Lipid levels across disease stages, sex and valve type in human fibro-calcific aortic valves (positive-mode lipidomics)

Aortic valves removed at valve replacement for severe aortic stenosis were dissected into mildly diseased, fibrotic and calcific pieces. Lipids were measured by C30 reversed-phase LC-MS in positive ion mode and quantified against class-matched internal standards per mg wet tissue. Groups are split by sex and by valve morphology: tricuspid, or congenitally bicuspid, which calcifies earlier. Much of the valve's neutral lipid and sphingomyelin comes from retained LDL and Lp(a) particles, which can be processed further within the tissue.

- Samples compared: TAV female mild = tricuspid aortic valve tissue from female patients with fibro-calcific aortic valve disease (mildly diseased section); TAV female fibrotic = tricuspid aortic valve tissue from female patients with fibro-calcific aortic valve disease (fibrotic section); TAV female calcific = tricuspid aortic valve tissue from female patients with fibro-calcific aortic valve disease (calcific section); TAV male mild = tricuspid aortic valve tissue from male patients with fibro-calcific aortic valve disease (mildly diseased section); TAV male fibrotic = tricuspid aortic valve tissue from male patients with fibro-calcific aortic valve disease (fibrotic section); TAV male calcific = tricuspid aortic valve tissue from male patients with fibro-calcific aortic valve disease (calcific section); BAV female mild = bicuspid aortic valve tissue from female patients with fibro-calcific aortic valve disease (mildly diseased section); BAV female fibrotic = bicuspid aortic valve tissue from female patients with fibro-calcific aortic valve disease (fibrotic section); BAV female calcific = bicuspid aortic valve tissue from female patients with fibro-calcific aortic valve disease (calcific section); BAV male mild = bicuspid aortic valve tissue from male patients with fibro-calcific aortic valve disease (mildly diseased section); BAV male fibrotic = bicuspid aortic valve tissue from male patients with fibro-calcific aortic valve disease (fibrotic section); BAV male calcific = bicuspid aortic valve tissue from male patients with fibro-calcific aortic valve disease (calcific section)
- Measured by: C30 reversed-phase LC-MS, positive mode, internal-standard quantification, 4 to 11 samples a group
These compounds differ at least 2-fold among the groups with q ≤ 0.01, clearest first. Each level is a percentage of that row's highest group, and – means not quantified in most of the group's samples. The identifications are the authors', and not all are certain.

name	TAV female mild	TAV female fibrotic	TAV female calcific	TAV male mild	TAV male fibrotic	TAV male calcific	BAV female mild	BAV female fibrotic	BAV female calcific	BAV male mild	BAV male fibrotic	BAV male calcific
Cer 20:0;O/22:0	7	62	100	10	28	42	3	23	29	<1	20	34
Cer 33:1;O2	5	34	64	5	9	25	5	10	100	3	21	23
Cer 18:2;O2/14:0	4	25	45	4	7	25	5	12	100	5	18	23
LPC O-20:0	4	31	82	8	18	77	9	14	100	5	27	62
Hex1Cer 33:1;O2	10	59	94	7	15	39	12	28	100	3	30	41
SM 28:1;O2	15	54	100	16	23	40	14	35	81	3	24	34
LPC O-18:0	7	40	95	9	25	94	10	19	100	6	37	88
CE 17:1	7	100	74	9	29	47	3	17	38	2	28	30
Hex1Cer 32:1;O2	5	55	90	9	22	42	8	26	100	5	26	49
Cer 18:0;O/24:1	7	66	100	12	26	49	3	14	37	8	27	38
CE 22:4	8	100	86	10	30	43	4	29	31	6	56	39
Cer 18:0;O/23:0	9	61	100	13	29	50	6	20	41	2	25	32
Cer 18:2;O2/16:0	10	40	53	11	11	36	9	12	100	11	31	36
Cer 16:1;O2/24:2	6	44	56	6	12	25	5	15	100	4	11	22
Cer 17:0;O/24:0	5	63	100	10	33	42	3	17	30	3	27	37
CE 18:0	9	100	76	15	41	64	4	32	58	6	42	43
LPC 22:5	11	58	100	10	24	54	8	21	37	5	35	55
LPC 22:6	15	80	100	24	46	63	10	32	45	4	30	60
Cer 18:2;O2/23:0	16	46	72	13	22	39	16	24	100	10	26	35
LPC O-16:0	8	50	100	9	24	97	9	18	68	7	42	76
CE 22:5	13	100	64	14	23	34	6	36	28	7	39	33
Cer 18:1;O/23:0	11	79	100	18	59	68	5	21	33	8	39	45
Cer 18:0;O/20:0	10	95	100	20	49	63	5	26	34	4	43	44
Cer 18:1;O/24:0	10	75	100	14	46	60	6	31	39	13	61	51
TG 57:9	3	42	31	44	56	100	<1	14	17	2	17	27
Cer 18:1;O/24:1	11	88	100	14	48	58	5	29	38	14	50	43
Cer 34:1;O2	8	37	45	7	11	26	9	10	100	13	27	29
LPC 20:3	10	63	100	11	26	58	10	26	46	6	42	47
LPC 17:1	11	76	100	16	35	50	11	32	58	8	33	47
CE 16:1	15	100	76	12	31	52	5	31	48	6	34	33
Hex3Cer 32:1;O2	9	63	100	16	31	51	11	34	84	10	44	32
Cer 18:0;O/16:0	16	46	100	8	23	60	5	15	74	9	40	47
CE 20:3	14	100	71	18	53	55	7	35	49	6	55	53
LPC 20:2	10	58	100	14	28	67	12	29	56	9	36	63
LPC P-18:0	10	57	100	14	28	91	10	18	67	9	38	74
LPC 22:4	7	57	100	10	26	60	12	24	44	11	48	44
Cer 18:0;O4/24:0	13	100	95	23	53	64	7	53	83	15	73	69
CE 22:6	20	100	83	24	45	39	8	43	43	7	38	35
Cer 39:1;O2	13	73	89	13	29	42	16	35	100	10	31	40
LPC 18:2	13	84	100	18	33	56	13	37	58	7	36	47
CE 20:5	16	100	95	28	56	52	8	35	39	7	38	47
CE 18:3	12	100	80	9	25	27	8	41	35	8	32	28
TG 59:7	3	40	43	54	51	100	5	35	20	3	19	25
TG 52:8	9	48	24	67	59	100	2	22	12	2	12	19
SM 34:3;O2	16	79	100	18	37	58	18	34	77	15	44	55
CE 16:0	24	83	100	35	64	85	12	38	73	14	52	58
Cer 18:1;O/22:0	13	89	100	19	56	57	8	28	35	15	61	44
SM 32:1;O3	14	62	100	15	28	42	16	29	75	15	47	39
Cer 19:1;O2/22:0	12	74	100	14	30	47	12	25	65	9	29	34
LPC 18:0	14	71	100	21	40	47	17	46	63	17	48	85
LPC 16:1	19	85	100	18	39	52	11	34	58	10	32	42
Cer 16:1;O2/24:1	15	58	68	19	26	45	16	25	100	16	30	34
LPC P-16:0	16	68	100	22	37	84	19	33	66	14	47	78
Hex2Cer 18:2;O2/22:0	9	68	100	29	36	76	31	39	82	16	29	63
Cer 19:0;O/24:0	8	65	100	14	34	52	12	29	33	6	29	38
LPC 14:0	20	63	100	18	38	49	15	33	53	12	34	50
Hex1Cer 18:1;O2/25:0	7	83	100	16	43	68	21	43	84	12	54	63
Hex2Cer 18:2;O2/16:0	10	100	95	22	36	55	16	45	83	12	40	49
Cer 18:1;O2/22:2	12	41	56	17	21	44	19	30	100	18	36	37
Cer 18:0;O/24:0	9	77	100	14	35	49	10	21	43	10	43	51
SM 39:2;O2	30	93	100	28	41	56	25	54	93	15	42	54
SM 34:2;O3	14	59	100	15	32	47	15	31	78	20	80	47
SM 35:1;O3	10	74	100	27	47	59	33	68	91	30	82	51
TG 50:7	12	28	24	53	42	100	1	19	13	2	9	17
SM 33:1;O3	15	66	100	17	31	38	19	33	73	17	55	39
DG 18:1_20:1	23	62	77	32	53	61	14	42	100	20	38	94
Cer 16:1;O2/22:0	16	72	75	18	29	46	20	33	100	14	31	40
LPC 20:1	15	74	100	22	38	50	15	38	71	18	46	61
Cer 16:1;O2/24:0	20	72	100	23	39	60	24	49	99	15	38	50
TG 55:7	15	57	40	68	65	100	5	33	25	6	24	27
SM 32:1;O2	18	80	100	20	40	56	18	38	73	17	41	43
SM 33:2;O2	24	79	100	21	39	51	21	37	91	18	39	48
SM 34:0;O4	11	70	85	15	32	51	21	28	100	19	47	51
SM 39:1;O2	22	78	100	23	40	53	25	51	75	14	39	51
Hex1Cer 41:1;O2	13	83	100	19	31	45	14	44	73	15	39	48
SM 34:2;O2	17	80	100	21	44	68	17	36	86	22	61	60
SM 32:0;O3	10	78	100	27	45	55	38	54	94	16	51	47
Cer 18:0;O/22:0	10	76	100	16	39	51	14	24	40	10	39	44
LPC 20:4	14	74	100	17	43	72	12	31	44	11	43	45
Cer 17:0;O3/24:1	15	100	86	21	53	71	9	32	45	26	62	48
Cer 18:1;O/20:0	18	100	81	24	61	55	7	25	24	17	50	30
Cer 18:2;O2/20:0	13	45	56	15	21	42	17	27	100	13	33	38
LPC 18:1	15	78	100	17	36	55	13	35	59	15	41	46
SM 31:1;O2	26	63	100	21	29	45	27	38	81	17	35	40
CE 24:4	6	100	62	8	45	34	3	20	25	9	38	20
SM 44:4;O2	13	62	100	22	41	57	20	48	76	36	98	56
LPC 17:0	19	72	100	21	36	49	21	41	60	18	37	72
SM 32:2;O2	23	77	100	20	37	52	23	44	99	23	48	50
Cer 17:1;O2/24:1	16	77	89	19	33	48	19	41	100	17	44	40
DG 33:1	30	43	69	26	36	65	17	54	100	13	33	58
CE 20:4	23	100	92	37	79	75	12	44	52	13	64	49
SM 34:1;O3	13	66	100	17	31	35	17	30	58	23	69	35
DG 36:5	22	52	100	31	43	78	13	28	70	10	23	76
LPC 20:0	15	85	100	24	42	53	24	56	83	26	59	87
SM 33:1;O2	21	71	100	21	37	53	22	40	85	18	48	44
Cer 19:1;O2/24:0	18	79	100	22	45	65	20	34	69	13	39	56
LPC 24:1	13	67	100	19	32	47	12	28	66	17	53	54
SM 30:0;O2	21	70	100	26	40	47	21	41	63	12	34	36
SM 52:3;O3	8	100	90	17	46	62	43	32	56	24	58	55
CE 18:1	25	100	82	36	68	75	13	44	63	17	55	48
CE 24:5	8	100	48	8	35	37	2	20	15	10	20	12
Cer 19:1;O2/24:1	16	80	100	20	34	44	13	22	54	16	28	32
SM 41:2;O2	26	91	100	28	45	59	24	54	93	21	48	57
Cer 18:2;O2/22:0	17	64	78	23	34	51	27	44	100	21	52	48
Cer 35:1;O2	16	41	86	13	20	28	15	25	100	20	43	35
Hex1Cer 42:1;O2	12	84	100	22	39	58	20	56	69	24	53	49
DG 34:3	27	33	75	21	25	59	13	20	100	15	29	69
TG 56:8	20	49	39	61	53	100	8	26	18	11	28	26
SM 35:2;O2	26	74	100	20	35	48	21	39	80	21	55	45
TG 58:9	20	52	44	64	63	100	9	29	22	13	30	36
Cer 18:0;O2/23:0	36	79	100	32	52	74	24	48	77	16	41	62
SM 42:3;O3	16	100	86	31	46	57	12	35	60	15	38	43
TG 60:9	20	76	66	94	90	100	8	36	39	17	39	56
SM 36:3;O2	28	96	100	25	35	50	26	36	75	20	39	46
Cer 18:1;O2/25:1	17	78	100	22	37	55	19	40	78	22	41	45
LPC 16:0	20	84	100	27	57	69	21	52	65	24	47	73
TG 52:7	23	52	43	74	51	100	6	33	26	8	27	31
CE 18:2	24	100	69	36	51	60	16	46	56	18	39	44
DG 32:1	18	14	39	19	11	37	8	15	100	9	10	41
TG 56:9	22	73	45	69	68	100	9	31	24	12	32	34
Cer 18:1;O2/23:0	25	78	98	26	48	64	27	56	100	21	51	47
DG 36:3	31	66	81	43	51	75	22	44	100	25	56	85
Cer 18:2;O2/24:2	19	63	95	29	41	61	33	51	100	28	74	50
DG 40:6	34	74	96	48	59	100	23	56	90	35	51	99
SM 50:2;O3	11	100	90	19	46	64	22	34	58	27	67	49
TG 57:7	16	67	47	74	54	100	12	39	28	9	28	31
TG 62:9	23	58	78	56	100	96	17	48	47	30	48	66
Cer 18:2;O2/24:0	23	72	98	25	45	56	31	52	100	30	68	63
Cer 44:3;O2	15	69	100	24	44	41	30	47	65	41	74	44
Cer 17:0;O3/24:0	13	100	80	20	51	69	14	35	46	24	57	47
SM 41:1;O2	25	85	100	29	52	58	24	60	83	20	56	54
PS 18:1_20:1	95	72	37	83	89	32	92	72	32	100	67	24
TG 56:7	26	62	51	75	64	100	10	37	22	15	37	37
Hex1Cer 18:1;O2/22:0	15	76	100	31	43	61	33	60	69	27	55	58
TG 54:8	26	64	46	77	60	100	8	32	27	12	34	31
SM 52:2;O3	12	100	99	20	50	63	36	37	62	28	68	50
DG 38:6	43	61	100	41	62	89	22	44	84	24	38	92
SM 43:3;O2	25	90	100	25	43	60	24	46	73	24	55	53
TG 58:8	23	56	46	71	64	100	12	34	24	17	31	39
Hex1Cer 38:1;O2	17	92	100	36	46	68	38	69	76	25	50	61
DG 36:2	28	63	100	35	55	76	25	45	99	27	52	87
SM 33:0;O2	22	78	100	24	44	46	23	51	77	20	68	40
SM 44:3;O2	18	85	100	27	48	55	28	54	73	40	80	50
TG 50:6	29	52	46	93	56	100	6	39	27	9	25	27
SM 43:2;O2	27	100	100	33	49	55	23	41	63	23	47	54
Cer 18:1;O/18:0	35	100	75	26	66	38	10	37	22	21	64	30
PS 18:1_22:1	82	61	35	83	71	33	100	75	28	89	66	30
Cer 18:2;O2/18:0	21	53	44	15	16	24	16	21	100	13	23	26
SM 54:2;O3	10	89	100	21	51	67	54	47	51	18	59	39
SM 40:2;O2	29	87	100	34	54	64	28	59	86	28	52	63
GM3 36:2;O2	20	100	99	52	66	81	40	73	90	22	73	49
PS 18:0_18:1	77	79	44	84	80	30	79	100	23	92	73	26
Cer 18:1;O2/20:0	15	67	79	26	39	57	23	47	100	28	47	46
Cer 18:1;O2/22:0	18	72	97	25	41	50	28	52	100	30	54	48
SM 32:0;O2	22	85	100	26	45	54	22	43	75	22	51	38
SM 37:2;O2	40	92	100	36	45	57	34	51	85	26	44	45
TG 57:6	20	58	65	74	72	100	14	53	35	14	31	45
TG 51:5	25	78	69	98	61	100	9	58	48	15	42	46
TG 54:7	29	63	54	84	59	100	11	36	28	17	39	39
TG 58:7	27	54	49	78	63	100	14	42	27	21	37	40
Cer 18:2;O2/24:1	26	91	99	40	55	70	41	62	100	47	86	68
GM3 34:2;O2	18	94	100	38	60	85	24	71	84	25	75	48
Cer 18:0;O3/22:0	22	99	98	35	73	63	29	100	85	28	81	67
SM 34:0;O3	23	92	94	37	60	83	27	61	100	36	69	57
TG 54:6	26	61	47	89	59	100	11	38	27	21	47	46
TG 53:6	17	55	50	67	54	100	9	39	29	9	24	27
Cer 18:0;O2/16:0	19	51	77	18	31	44	21	31	100	40	48	41
Cer 18:0;O3/24:1	21	100	98	38	71	63	31	79	72	46	82	57
TG 56:6	31	76	49	73	68	100	15	49	30	22	49	47
Cer 18:1;O2/26:1	19	83	100	31	53	57	29	50	81	38	60	55
Hex2Cer 18:1;O2/16:0	24	73	100	44	51	90	31	53	84	36	51	70
PC 16:0_20:5	54	95	100	58	65	51	43	66	48	19	54	51
DG 34:1	36	51	82	37	46	81	24	49	100	29	44	74
DG 34:2	38	60	83	47	50	84	29	46	100	31	45	85
Cer 18:1;O2/24:0	22	82	100	28	53	57	33	61	83	37	67	54
TG 60:8	31	61	66	53	100	76	20	51	50	28	44	59
TG 58:6	29	51	40	77	68	100	15	39	27	24	36	37
PE P-18:0_20:5	100	49	37	45	47	32	55	59	26	41	28	24
TG 52:6	32	57	50	88	50	100	11	38	31	16	39	41
DG 36:1	33	66	84	34	57	76	29	57	100	32	49	73
TG 55:5	35	61	65	83	73	100	15	61	40	19	40	53
TG 56:5	32	69	43	77	67	100	15	47	31	23	49	52
SM 37:1;O2	37	86	100	37	56	58	35	59	75	28	47	45
SM 36:1;O3	22	100	91	23	39	38	29	47	49	31	60	28
Hex1Cer 19:1;O2/24:0	44	79	100	19	36	48	46	45	100	12	38	54
Hex2Cer 18:1;O2/24:2	24	79	100	40	48	85	62	51	99	55	42	65
Cer 18:0;O3/23:0	29	90	93	43	73	71	33	98	100	25	79	62
SM 43:1;O2	28	75	100	30	47	48	31	51	67	25	54	56
Hex1Cer 18:1;O2/16:0	33	76	93	36	46	68	38	54	100	45	62	75
Cer 18:1;O2/24:1	26	89	100	36	54	69	39	58	89	52	70	69
LPE 18:2	21	92	100	40	57	54	27	61	72	22	37	47
SM 38:2;O2	32	90	100	39	49	65	36	62	89	31	52	65
SM 42:3;O2	33	84	100	38	54	69	33	55	85	45	67	68
SM 35:0;O2	28	87	100	30	51	51	26	52	60	30	68	39
Cer 18:1;O2/19:0	36	69	87	30	34	45	37	48	100	37	45	37
SM 42:1;O3	25	93	100	42	66	66	33	64	75	43	83	53
LPE P-18:0	29	81	100	38	48	63	32	57	70	26	66	68
Hex2Cer 18:1;O2/24:0	14	57	100	26	49	49	41	54	82	43	59	43
Cholesterol	36	77	100	30	42	61	30	34	76	29	48	55
TG 54:5	31	65	49	100	60	92	15	44	31	29	56	55
LPE 18:0	24	92	100	40	55	61	35	64	99	45	69	59
TG 52:4	35	75	55	100	52	89	14	43	34	25	53	58
SM 42:1;O4	29	100	99	43	55	64	42	68	100	47	95	70
TG 55:4	28	64	53	100	63	86	14	47	31	22	45	50
LPE 22:6	48	100	78	55	61	48	41	60	44	21	37	40
Cer 18:1;O2/26:0	23	89	100	36	55	55	34	57	73	35	65	51
Cer 18:0;O2/20:0	23	81	100	40	61	70	27	55	70	25	57	47
PE P-18:0_18:1	100	75	51	74	66	45	73	94	39	71	62	39
LPE 16:0	26	100	99	37	55	62	32	52	67	40	53	63
LPI 18:1	30	82	89	34	48	77	22	100	86	31	49	62
LPS 18:1	96	85	45	60	54	31	68	100	38	89	78	34
SM 40:1;O3	32	85	100	42	64	58	44	76	78	43	80	55
TG 10:0_10:0_8:0	100	34	21	46	25	24	83	34	50	80	51	36
SM 36:2;O3	44	95	100	40	54	42	47	57	58	27	62	40
PS 18:0_22:5	100	72	54	77	75	39	81	78	31	100	62	56
Cer 17:1;O2/20:0	48	100	95	42	45	32	39	53	59	20	46	28
PS 16:0_18:1	68	63	37	71	70	51	75	63	20	100	56	45
TG 60:7	40	49	44	77	78	100	26	50	47	36	36	49
Hex2Cer 18:1;O2/24:1	27	70	100	43	56	95	73	51	85	57	56	62
PC 18:0_20:2	40	98	100	61	60	79	34	83	80	34	72	75
SM 40:0;O2	24	89	100	33	60	59	29	62	57	29	72	52
LPE P-16:0	24	89	96	40	54	61	33	52	100	35	70	66
SM 44:2;O2	27	80	100	41	69	62	32	56	74	49	67	57
PC O-16:0_16:0	37	77	100	48	56	72	29	48	63	32	47	66
PC 18:0_20:5	61	81	100	56	65	53	36	73	56	33	60	64
SM 35:1;O2	46	70	100	39	48	50	36	50	73	39	57	45
PI 16:0_22:6	49	87	100	44	58	62	36	81	51	31	59	55
GM3 18:1;O2/18:0	26	77	72	54	76	83	40	100	69	32	81	51
SM 42:1;O2	30	79	100	43	64	61	45	71	79	50	77	59
PE P-18:0_20:4	100	70	53	75	78	56	70	99	40	67	65	42
DG 16:0_16:0	90	29	49	39	31	56	35	52	100	50	26	57
LPI 18:0	39	76	100	28	44	66	33	86	55	41	77	60
SM 38:0;O2	33	97	100	43	73	59	30	67	59	28	68	51
Cer 18:0;O2/24:0	35	83	100	36	57	73	34	57	74	32	58	63
SM 34:0;O2	34	86	100	41	61	74	37	56	76	47	73	59
LPI 20:4	35	57	76	41	56	67	26	100	43	34	79	68
PC O-18:0_16:0	43	88	100	52	59	67	29	64	69	34	49	61
SM 40:1;O2	36	93	100	46	70	72	46	78	86	44	69	64
GM3 39:1;O2	59	100	97	28	53	65	26	79	95	26	57	61
PI 18:0_22:6	59	87	100	53	69	75	35	84	63	36	71	56
SM 38:1;O2	42	90	100	47	62	70	44	72	77	37	59	60
GM3 18:1;O2/16:0	30	90	100	47	77	91	31	84	85	43	89	58
SM 42:2;O3	35	86	95	43	61	57	41	63	71	56	100	57
Cer 18:0;O2/22:0	34	94	100	40	63	76	37	60	84	36	62	63
PC 17:0_18:1	100	75	67	55	53	44	62	69	48	52	59	40
SM 44:1;O2	32	76	98	45	66	57	44	68	100	56	89	74
PC P-18:0_20:4	75	89	75	72	79	67	46	100	48	38	67	55
PC 18:0_20:3	56	69	100	44	54	49	35	75	66	36	65	58
PC O-18:0_20:4	57	86	100	62	68	81	38	68	55	41	59	70
PI 16:0_16:1	53	96	100	38	58	47	34	82	59	43	57	59
PS 18:0_20:3	91	58	49	72	72	43	100	74	36	87	67	48
Cer 18:1;O2/18:0	37	79	67	33	38	39	34	43	100	40	48	33
PS 18:0_22:6	98	80	70	77	85	53	81	100	40	94	68	47
PE P-18:0_22:6	86	81	66	75	87	59	51	100	43	50	56	48
PI 17:0_18:2	39	85	100	46	54	51	37	67	49	33	56	54
PE P-18:0_20:3	64	64	53	67	66	49	46	100	36	70	55	44
PC O-16:0_18:1	51	100	96	52	67	69	35	58	69	48	57	70
PS 18:0_22:4	85	82	66	90	100	45	85	85	38	93	80	56
PC 15:0_18:2	100	78	60	78	76	53	79	83	47	53	39	52
DG 18:0_22:4	43	75	100	45	84	74	45	83	77	47	69	87
DG 18:0_22:5	50	55	100	49	74	79	47	72	62	43	56	92
PC 15:0_18:1	75	100	98	58	68	59	57	90	58	50	80	63
PC 16:0_20:3	70	83	100	69	68	58	53	77	72	42	69	62
PE P-16:0_22:5	91	77	58	69	72	57	71	85	46	100	69	51
PI 18:0_22:5	68	83	100	53	63	67	44	77	67	58	71	77
PC 20:4_20:4	56	86	100	59	78	77	44	78	61	51	80	62
PC 17:1_18:1	79	90	100	67	69	69	61	97	70	44	59	65
PI 16:0_16:0	64	99	100	51	62	71	50	95	51	54	94	56
SM 42:2;O2	50	92	100	59	70	76	46	65	82	65	74	76
PC 16:1_16:1	55	96	95	61	72	69	54	100	59	50	67	62

Ceramides and lysophosphatidylcholines are lowest in mildly diseased sections and mostly peak in calcific or fibrotic tissue from women. Cholesteryl esters such as CE 17:1, CE 22:4 and CE 18:0 peak in fibrotic tricuspid valves from women. Stages were dissected from the same diseased valves, and part of the lipid load reflects infiltrating plasma lipoproteins.